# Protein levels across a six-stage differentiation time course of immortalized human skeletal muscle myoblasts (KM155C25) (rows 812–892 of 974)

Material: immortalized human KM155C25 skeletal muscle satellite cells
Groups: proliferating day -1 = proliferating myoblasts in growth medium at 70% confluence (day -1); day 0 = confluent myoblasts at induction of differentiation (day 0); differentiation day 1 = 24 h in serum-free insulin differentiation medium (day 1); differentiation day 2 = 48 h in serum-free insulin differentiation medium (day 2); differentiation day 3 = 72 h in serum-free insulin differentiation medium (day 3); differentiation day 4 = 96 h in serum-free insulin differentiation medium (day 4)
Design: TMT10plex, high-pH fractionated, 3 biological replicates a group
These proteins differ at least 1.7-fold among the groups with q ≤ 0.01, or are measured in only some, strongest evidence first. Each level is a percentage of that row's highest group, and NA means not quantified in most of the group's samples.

{"gene": "CCDC50", "protein": "Coiled-coil domain-containing protein 50", "proliferating day -1": 100, "day 0": 92, "differentiation day 1": 70, "differentiation day 2": 80, "differentiation day 3": 62, "differentiation day 4": 57}
{"gene": "RPL7A", "protein": "Large ribosomal subunit protein eL8", "proliferating day -1": 100, "day 0": 62, "differentiation day 1": 69, "differentiation day 2": 74, "differentiation day 3": 54, "differentiation day 4": 54}
{"gene": "SLC43A3", "protein": "Equilibrative nucleobase transporter 1", "proliferating day -1": 100, "day 0": 79, "differentiation day 1": 79, "differentiation day 2": 64, "differentiation day 3": 60, "differentiation day 4": 45}
{"gene": "TEX2", "protein": "Testis-expressed protein 2", "proliferating day -1": 55, "day 0": 61, "differentiation day 1": 66, "differentiation day 2": 72, "differentiation day 3": 92, "differentiation day 4": 100}
{"gene": "MTCL1", "protein": "Microtubule cross-linking factor 1", "proliferating day -1": 63, "day 0": 61, "differentiation day 1": 57, "differentiation day 2": 66, "differentiation day 3": 96, "differentiation day 4": 100}
{"gene": "PGAM1", "protein": "Phosphoglycerate mutase 1", "proliferating day -1": 100, "day 0": 69, "differentiation day 1": 100, "differentiation day 2": 97, "differentiation day 3": 70, "differentiation day 4": 56}
{"gene": "TUFT1", "protein": "Tuftelin", "proliferating day -1": 69, "day 0": 59, "differentiation day 1": 55, "differentiation day 2": 71, "differentiation day 3": 82, "differentiation day 4": 100}
{"gene": "PJA2", "protein": "E3 ubiquitin-protein ligase Praja-2", "proliferating day -1": 57, "day 0": 62, "differentiation day 1": 58, "differentiation day 2": 77, "differentiation day 3": 100, "differentiation day 4": 89}
{"gene": "EMB", "protein": "Embigin", "proliferating day -1": 100, "day 0": 93, "differentiation day 1": 71, "differentiation day 2": 71, "differentiation day 3": 54, "differentiation day 4": 51}
{"gene": "TUBB", "protein": "Tubulin beta chain", "proliferating day -1": 100, "day 0": 60, "differentiation day 1": 83, "differentiation day 2": 78, "differentiation day 3": 61, "differentiation day 4": 53}
{"gene": "FBXW8", "protein": "F-box/WD repeat-containing protein 8", "proliferating day -1": 64, "day 0": 71, "differentiation day 1": 58, "differentiation day 2": 66, "differentiation day 3": 89, "differentiation day 4": 100}
{"gene": "HTRA3", "protein": "Serine protease HTRA3", "proliferating day -1": 52, "day 0": 84, "differentiation day 1": 76, "differentiation day 2": 81, "differentiation day 3": 100, "differentiation day 4": 99}
{"gene": "RBMS1", "protein": "RNA-binding motif, single-stranded-interacting protein 1", "proliferating day -1": 100, "day 0": 86, "differentiation day 1": 63, "differentiation day 2": 63, "differentiation day 3": 56, "differentiation day 4": 60}
{"gene": "SLC2A3", "protein": "Solute carrier family 2, facilitated glucose transporter member 3", "proliferating day -1": 82, "day 0": 84, "differentiation day 1": 100, "differentiation day 2": 93, "differentiation day 3": 67, "differentiation day 4": 56}
{"gene": "POR", "protein": "NADPH--cytochrome P450 reductase", "proliferating day -1": 57, "day 0": 63, "differentiation day 1": 78, "differentiation day 2": 81, "differentiation day 3": 95, "differentiation day 4": 100}
{"gene": "XRCC5", "protein": "X-ray repair cross-complementing protein 5", "proliferating day -1": 100, "day 0": 66, "differentiation day 1": 100, "differentiation day 2": 97, "differentiation day 3": 66, "differentiation day 4": 56}
{"gene": "AMZ2", "protein": "Archaemetzincin-2", "proliferating day -1": 72, "day 0": 80, "differentiation day 1": 55, "differentiation day 2": 88, "differentiation day 3": 88, "differentiation day 4": 100}
{"gene": "PRKCSH", "protein": "Glucosidase 2 subunit beta", "proliferating day -1": 100, "day 0": 68, "differentiation day 1": 83, "differentiation day 2": 84, "differentiation day 3": 60, "differentiation day 4": 57}
{"gene": "PAAT", "protein": "ATPase PAAT", "proliferating day -1": 100, "day 0": 80, "differentiation day 1": 71, "differentiation day 2": 72, "differentiation day 3": 62, "differentiation day 4": 51}
{"gene": "CKS2", "protein": "Cyclin-dependent kinases regulatory subunit 2", "proliferating day -1": 100, "day 0": 95, "differentiation day 1": 71, "differentiation day 2": 58, "differentiation day 3": 57, "differentiation day 4": 60}
{"gene": "TBC1D2", "protein": "TBC1 domain family member 2A", "proliferating day -1": 100, "day 0": 90, "differentiation day 1": 72, "differentiation day 2": 71, "differentiation day 3": 61, "differentiation day 4": 57}
{"gene": "COQ7", "protein": "NADPH-dependent 3-demethoxyubiquinone 3-hydroxylase, mitochondrial", "proliferating day -1": 56, "day 0": 62, "differentiation day 1": 69, "differentiation day 2": 69, "differentiation day 3": 88, "differentiation day 4": 100}
{"gene": "ITGA10", "protein": "Integrin alpha-10", "proliferating day -1": 82, "day 0": 100, "differentiation day 1": 73, "differentiation day 2": 57, "differentiation day 3": 56, "differentiation day 4": 53}
{"gene": "GPATCH4", "protein": "G patch domain-containing protein 4", "proliferating day -1": 100, "day 0": 72, "differentiation day 1": 57, "differentiation day 2": 74, "differentiation day 3": 59, "differentiation day 4": 57}
{"gene": "PLA2G4C", "protein": "Cytosolic phospholipase A2 gamma", "proliferating day -1": 55, "day 0": 56, "differentiation day 1": 76, "differentiation day 2": 84, "differentiation day 3": 85, "differentiation day 4": 100}
{"gene": "ATL3", "protein": "Atlastin-3", "proliferating day -1": 100, "day 0": 94, "differentiation day 1": 88, "differentiation day 2": 82, "differentiation day 3": 60, "differentiation day 4": 56}
{"gene": "PYGL", "protein": "Glycogen phosphorylase, liver form", "proliferating day -1": 56, "day 0": 64, "differentiation day 1": 66, "differentiation day 2": 78, "differentiation day 3": 91, "differentiation day 4": 100}
{"gene": "DIP2C", "protein": "Disco-interacting protein 2 homolog C", "proliferating day -1": 54, "day 0": 61, "differentiation day 1": 63, "differentiation day 2": 70, "differentiation day 3": 86, "differentiation day 4": 100}
{"gene": "LPXN", "protein": "Leupaxin", "proliferating day -1": 100, "day 0": 81, "differentiation day 1": 84, "differentiation day 2": 79, "differentiation day 3": 60, "differentiation day 4": 57}
{"gene": "GNPNAT1", "protein": "Glucosamine 6-phosphate N-acetyltransferase", "proliferating day -1": 100, "day 0": 89, "differentiation day 1": 79, "differentiation day 2": 74, "differentiation day 3": 62, "differentiation day 4": 56}
{"gene": "SRSF10", "protein": "Serine/arginine-rich splicing factor 10", "proliferating day -1": 100, "day 0": 63, "differentiation day 1": 93, "differentiation day 2": 98, "differentiation day 3": 68, "differentiation day 4": 51}
{"gene": "ANKRD44", "protein": "Serine/threonine-protein phosphatase 6 regulatory ankyrin repeat subunit B", "proliferating day -1": 56, "day 0": 65, "differentiation day 1": 70, "differentiation day 2": 81, "differentiation day 3": 100, "differentiation day 4": 99}
{"gene": "CBX5", "protein": "Chromobox protein homolog 5", "proliferating day -1": 100, "day 0": 91, "differentiation day 1": 95, "differentiation day 2": 91, "differentiation day 3": 72, "differentiation day 4": 57}
{"gene": "LDHA", "protein": "L-lactate dehydrogenase A chain", "proliferating day -1": 100, "day 0": 73, "differentiation day 1": 94, "differentiation day 2": 86, "differentiation day 3": 66, "differentiation day 4": 57}
{"gene": "ENPP1", "protein": "Ectonucleotide pyrophosphatase/phosphodiesterase family member 1", "proliferating day -1": 100, "day 0": 78, "differentiation day 1": 70, "differentiation day 2": 66, "differentiation day 3": 57, "differentiation day 4": 59}
{"gene": "ENPP4", "protein": "Bis(5'-adenosyl)-triphosphatase ENPP4", "proliferating day -1": 56, "day 0": 64, "differentiation day 1": 76, "differentiation day 2": 65, "differentiation day 3": 81, "differentiation day 4": 100}
{"gene": "FILIP1L", "protein": "Filamin A-interacting protein 1-like", "proliferating day -1": 78, "day 0": 77, "differentiation day 1": 75, "differentiation day 2": 57, "differentiation day 3": 59, "differentiation day 4": 100}
{"gene": "SYDE1", "protein": "Rho GTPase-activating protein SYDE1", "proliferating day -1": 100, "day 0": 90, "differentiation day 1": 83, "differentiation day 2": 93, "differentiation day 3": 63, "differentiation day 4": 52}
{"gene": "STOM", "protein": "Stomatin", "proliferating day -1": 90, "day 0": 100, "differentiation day 1": 75, "differentiation day 2": 71, "differentiation day 3": 58, "differentiation day 4": 56}
{"gene": "POLG", "protein": "DNA polymerase subunit gamma-1", "proliferating day -1": 57, "day 0": 61, "differentiation day 1": 66, "differentiation day 2": 65, "differentiation day 3": 79, "differentiation day 4": 100}
{"gene": "TIMM8B", "protein": "Mitochondrial import inner membrane translocase subunit Tim8 B", "proliferating day -1": 68, "day 0": 64, "differentiation day 1": 57, "differentiation day 2": 79, "differentiation day 3": 98, "differentiation day 4": 100}
{"gene": "PNPLA2", "protein": "Patatin-like phospholipase domain-containing protein 2", "proliferating day -1": 57, "day 0": 70, "differentiation day 1": 100, "differentiation day 2": 88, "differentiation day 3": 99, "differentiation day 4": 98}
{"gene": "NRP1", "protein": "Neuropilin-1", "proliferating day -1": 100, "day 0": 95, "differentiation day 1": 71, "differentiation day 2": 64, "differentiation day 3": 58, "differentiation day 4": 55}
{"gene": "HLA-B", "protein": "HLA class I histocompatibility antigen, B alpha chain", "proliferating day -1": 58, "day 0": 65, "differentiation day 1": 82, "differentiation day 2": 79, "differentiation day 3": 78, "differentiation day 4": 100}
{"gene": "RCN3", "protein": "Reticulocalbin-3", "proliferating day -1": 100, "day 0": 83, "differentiation day 1": 73, "differentiation day 2": 70, "differentiation day 3": 59, "differentiation day 4": 56}
{"gene": "PAICS", "protein": "Bifunctional phosphoribosylaminoimidazole carboxylase/phosphoribosylaminoimidazole succinocarboxamide synthetase", "proliferating day -1": 100, "day 0": 69, "differentiation day 1": 82, "differentiation day 2": 76, "differentiation day 3": 63, "differentiation day 4": 57}
{"gene": "JSRP1", "protein": "Junctional sarcoplasmic reticulum protein 1", "proliferating day -1": 57, "day 0": 65, "differentiation day 1": 81, "differentiation day 2": 82, "differentiation day 3": 94, "differentiation day 4": 100}
{"gene": "VRK2", "protein": "Serine/threonine-protein kinase VRK2", "proliferating day -1": 100, "day 0": 89, "differentiation day 1": 75, "differentiation day 2": 77, "differentiation day 3": 61, "differentiation day 4": 56}
{"gene": "CIRBP", "protein": "Cold-inducible RNA-binding protein", "proliferating day -1": 57, "day 0": 65, "differentiation day 1": 72, "differentiation day 2": 85, "differentiation day 3": 100, "differentiation day 4": 98}
{"gene": "ABTB2", "protein": "Ankyrin repeat and BTB/POZ domain-containing protein 2", "proliferating day -1": 55, "day 0": 64, "differentiation day 1": 69, "differentiation day 2": 77, "differentiation day 3": 95, "differentiation day 4": 100}
{"gene": "RPL14", "protein": "Large ribosomal subunit protein eL14", "proliferating day -1": 100, "day 0": 56, "differentiation day 1": 73, "differentiation day 2": 75, "differentiation day 3": 51, "differentiation day 4": 52}
{"gene": "YBX1", "protein": "Y-box-binding protein 1", "proliferating day -1": 100, "day 0": 53, "differentiation day 1": 67, "differentiation day 2": 64, "differentiation day 3": 49, "differentiation day 4": 51}
{"gene": "COL1A2", "protein": "Collagen alpha-2(I) chain", "proliferating day -1": 57, "day 0": 63, "differentiation day 1": 62, "differentiation day 2": 80, "differentiation day 3": 100, "differentiation day 4": 97}
{"gene": "POLB", "protein": "DNA polymerase beta", "proliferating day -1": 57, "day 0": 62, "differentiation day 1": 67, "differentiation day 2": 75, "differentiation day 3": 99, "differentiation day 4": 100}
{"gene": "ANO6", "protein": "Anoctamin-6", "proliferating day -1": 57, "day 0": 65, "differentiation day 1": 76, "differentiation day 2": 79, "differentiation day 3": 91, "differentiation day 4": 100}
{"gene": "NDRG1", "protein": "Protein NDRG1", "proliferating day -1": 100, "day 0": 92, "differentiation day 1": 73, "differentiation day 2": 68, "differentiation day 3": 57, "differentiation day 4": 58}
{"gene": "NCKAP5L", "protein": "Nck-associated protein 5-like", "proliferating day -1": 57, "day 0": 64, "differentiation day 1": 65, "differentiation day 2": 71, "differentiation day 3": 97, "differentiation day 4": 100}
{"gene": "BRCA1", "protein": "Breast cancer type 1 susceptibility protein", "proliferating day -1": 89, "day 0": 100, "differentiation day 1": 72, "differentiation day 2": 50, "differentiation day 3": 49, "differentiation day 4": 49}
{"gene": "DIABLO", "protein": "Diablo IAP-binding mitochondrial protein", "proliferating day -1": 57, "day 0": 72, "differentiation day 1": 83, "differentiation day 2": 84, "differentiation day 3": 93, "differentiation day 4": 100}
{"gene": "MPV17", "protein": "Mitochondrial inner membrane protein Mpv17", "proliferating day -1": 57, "day 0": 65, "differentiation day 1": 79, "differentiation day 2": 78, "differentiation day 3": 85, "differentiation day 4": 100}
{"gene": "TRAF4", "protein": "TNF receptor-associated factor 4", "proliferating day -1": 57, "day 0": 64, "differentiation day 1": 72, "differentiation day 2": 85, "differentiation day 3": 100, "differentiation day 4": 89}
{"gene": "ZFP36L2", "protein": "mRNA decay activator protein ZFP36L2", "proliferating day -1": 100, "day 0": 92, "differentiation day 1": 51, "differentiation day 2": 66, "differentiation day 3": 64, "differentiation day 4": 75}
{"gene": "SF3B4", "protein": "Splicing factor 3B subunit 4", "proliferating day -1": 100, "day 0": 74, "differentiation day 1": 88, "differentiation day 2": 86, "differentiation day 3": 68, "differentiation day 4": 57}
{"gene": "HNRNPA3", "protein": "Heterogeneous nuclear ribonucleoprotein A3", "proliferating day -1": 91, "day 0": 64, "differentiation day 1": 100, "differentiation day 2": 100, "differentiation day 3": 66, "differentiation day 4": 55}
{"gene": "HAUS4", "protein": "HAUS augmin-like complex subunit 4", "proliferating day -1": 100, "day 0": 94, "differentiation day 1": 73, "differentiation day 2": 69, "differentiation day 3": 59, "differentiation day 4": 55}
{"gene": "MBIP", "protein": "MAP3K12-binding inhibitory protein 1", "proliferating day -1": 100, "day 0": 80, "differentiation day 1": 83, "differentiation day 2": 89, "differentiation day 3": 69, "differentiation day 4": 58}
{"gene": "MTRES1", "protein": "Mitochondrial transcription rescue factor 1", "proliferating day -1": 57, "day 0": 66, "differentiation day 1": 69, "differentiation day 2": 71, "differentiation day 3": 82, "differentiation day 4": 100}
{"gene": "HSP90AA1", "protein": "Heat shock protein HSP 90-alpha", "proliferating day -1": 100, "day 0": 69, "differentiation day 1": 75, "differentiation day 2": 76, "differentiation day 3": 62, "differentiation day 4": 54}
{"gene": "RFLNA", "protein": "Refilin-A", "proliferating day -1": 100, "day 0": 98, "differentiation day 1": 77, "differentiation day 2": 74, "differentiation day 3": 52, "differentiation day 4": 57}
{"gene": "TAP2", "protein": "Antigen peptide transporter 2", "proliferating day -1": 52, "day 0": 66, "differentiation day 1": 68, "differentiation day 2": 76, "differentiation day 3": 82, "differentiation day 4": 100}
{"gene": "ECM1", "protein": "Extracellular matrix protein 1", "proliferating day -1": 100, "day 0": 91, "differentiation day 1": 74, "differentiation day 2": 63, "differentiation day 3": 57, "differentiation day 4": 56}
{"gene": "CDC42EP2", "protein": "Cdc42 effector protein 2", "proliferating day -1": 56, "day 0": 72, "differentiation day 1": 81, "differentiation day 2": 83, "differentiation day 3": 94, "differentiation day 4": 100}
{"gene": "TMEM87B", "protein": "Transmembrane protein 87B", "proliferating day -1": 100, "day 0": 82, "differentiation day 1": 75, "differentiation day 2": 72, "differentiation day 3": 59, "differentiation day 4": 55}
{"gene": "FAM117B", "protein": "Protein FAM117B", "proliferating day -1": 55, "day 0": 60, "differentiation day 1": 90, "differentiation day 2": 100, "differentiation day 3": 87, "differentiation day 4": 96}
{"gene": "SLIRP", "protein": "SRA stem-loop-interacting RNA-binding protein, mitochondrial", "proliferating day -1": 100, "day 0": 59, "differentiation day 1": 78, "differentiation day 2": 95, "differentiation day 3": 66, "differentiation day 4": 57}
{"gene": "IDUA", "protein": "Alpha-L-iduronidase", "proliferating day -1": 57, "day 0": 63, "differentiation day 1": 83, "differentiation day 2": 89, "differentiation day 3": 92, "differentiation day 4": 100}
{"gene": "SPAG1", "protein": "Sperm-associated antigen 1", "proliferating day -1": 100, "day 0": 82, "differentiation day 1": 82, "differentiation day 2": 78, "differentiation day 3": 61, "differentiation day 4": 58}
{"gene": "DOK3", "protein": "Docking protein 3", "proliferating day -1": 57, "day 0": 55, "differentiation day 1": 63, "differentiation day 2": 68, "differentiation day 3": 93, "differentiation day 4": 100}
{"gene": "HDAC5", "protein": "Histone deacetylase 5", "proliferating day -1": 48, "day 0": 56, "differentiation day 1": 73, "differentiation day 2": 87, "differentiation day 3": 82, "differentiation day 4": 100}
{"gene": "RPS23", "protein": "Small ribosomal subunit protein uS12", "proliferating day -1": 100, "day 0": 62, "differentiation day 1": 70, "differentiation day 2": 68, "differentiation day 3": 51, "differentiation day 4": 52}
{"gene": "CAV1", "protein": "Caveolin-1", "proliferating day -1": 100, "day 0": 78, "differentiation day 1": 91, "differentiation day 2": 80, "differentiation day 3": 62, "differentiation day 4": 56}